Title: Triacylglycerol species in whole Caenorhabditis elegans across adulthood after ncl-1 or tif-IA RNAi

Whole worms were raised for two generations on bacteria expressing double-stranded RNA against control, ncl-1 or tif-IA and collected on days 2, 6 and 12 of adulthood. Triacylglycerol species were then measured by targeted liquid chromatography–tandem mass spectrometry. TIF-IA is the initiation factor that RNA polymerase I needs to transcribe pre-ribosomal RNA, so its knockdown curbs ribosome biogenesis. NCL-1 restrains nucleolar activity, so its knockdown enhances pre-rRNA synthesis.

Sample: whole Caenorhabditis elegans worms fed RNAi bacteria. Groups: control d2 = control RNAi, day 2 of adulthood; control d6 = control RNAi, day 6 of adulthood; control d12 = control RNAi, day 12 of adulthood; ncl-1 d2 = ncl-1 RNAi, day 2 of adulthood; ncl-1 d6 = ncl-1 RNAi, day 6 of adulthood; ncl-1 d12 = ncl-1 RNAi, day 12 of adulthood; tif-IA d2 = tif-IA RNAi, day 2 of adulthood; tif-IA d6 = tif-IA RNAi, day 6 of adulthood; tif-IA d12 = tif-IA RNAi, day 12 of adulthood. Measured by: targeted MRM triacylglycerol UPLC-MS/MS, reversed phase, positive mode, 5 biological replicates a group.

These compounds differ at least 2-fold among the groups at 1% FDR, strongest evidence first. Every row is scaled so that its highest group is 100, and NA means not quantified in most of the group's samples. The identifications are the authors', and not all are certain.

Molecule	control d2	control d6	control d12	ncl-1 d2	ncl-1 d6	ncl-1 d12	tif-IA d2	tif-IA d6	tif-IA d12
TG 18:0_20:3_20:5	9	35	76	12	53	100	11	19	37
TG 18:0_20:4_20:5	14	39	85	23	57	100	12	15	38
TG 16:0_16:1_18:2	80	63	31	55	35	12	86	100	87
TG 18:0_18:0_20:5	37	26	51	49	52	100	25	10	18
TG 18:1_20:4_20:5	11	46	100	16	45	90	14	32	77
TG 16:1_18:0_18:2	86	59	42	62	45	26	98	100	80
TG 18:0_20:5_20:5	21	34	94	35	57	100	16	18	48
TG 18:1_20:3_20:5	17	43	100	25	53	91	14	20	49
TG 16:1_16:1_18:0	76	34	30	100	51	47	62	24	29
TG 18:1_20:5_20:5	15	33	100	17	47	89	13	17	40
TG 16:0_16:0_18:2	95	26	26	100	26	22	97	38	47
TG 18:0_18:1_20:3	24	77	88	25	82	100	28	65	74
TG 16:0_18:1_18:2	85	64	47	62	45	32	94	100	84
TG 18:0_20:4_20:4	16	49	100	21	64	98	21	38	70
TG 16:1_16:1_18:1	94	79	46	97	64	35	75	100	89
TG 16:0_16:1_16:1	81	52	31	100	45	20	81	67	56
TG 18:0_16:1_18:1	90	43	42	84	49	42	100	47	37
TG 18:0_18:2_20:5	31	46	100	38	60	92	28	38	72
TG 16:0_18:2_20:3	49	85	46	62	100	74	40	55	36
TG 18:0_18:1_20:4	38	70	85	34	84	100	39	48	58
TG 16:0_16:1_18:0	87	57	44	78	46	25	100	61	60
TG 16:0_18:2_18:2	87	90	44	94	85	51	70	100	58
TG 16:0_18:0_18:1	83	32	44	100	39	53	84	27	38
TG 16:0_16:0_20:3	87	50	42	100	59	55	50	41	43
TG 16:0_18:0_20:3	66	64	59	82	100	97	44	39	34
TG 18:1_18:2_20:5	28	56	73	44	82	100	23	36	50
TG 18:0_18:0_18:1	74	50	64	86	66	100	83	25	27
TG 16:0_16:0_16:1	71	37	34	100	32	23	55	32	44
TG 16:0_18:0_20:4	72	66	50	92	100	79	45	26	24
TG 18:0_18:2_20:3	19	74	54	24	96	100	21	36	33
TG 16:0_18:0_18:2	100	39	53	86	43	44	87	47	67
TG 16:1_18:1_18:2	93	82	47	91	76	41	68	100	75
TG 16:0_20:4_20:4	35	70	91	60	97	100	35	55	63
TG 16:0_16:1_20:3	78	84	44	75	70	36	75	100	59
TG 16:0_18:1_18:1	94	47	59	83	47	52	100	59	75
TG 16:0_16:1_18:1	87	63	54	100	64	49	76	66	59

In control and ncl-1 worms, most triacylglycerols carrying eicosapentaenoic (20:5), arachidonic (20:4) or 20:3 chains without a 16:0 chain rise steeply from day 2 to day 12. Species built only from 16- and 18-carbon chains, such as TG 16:0_16:0_18:2, tend to peak in young adults. Under tif-IA RNAi the late rise of most 20:5-containing species is smaller, and several 16:1- and 18:2-containing species stay high at day 6. Day-2 animals are gravid, so eggs and yolk lipid contribute to the young profile and part of the age shift may reflect the end of reproduction.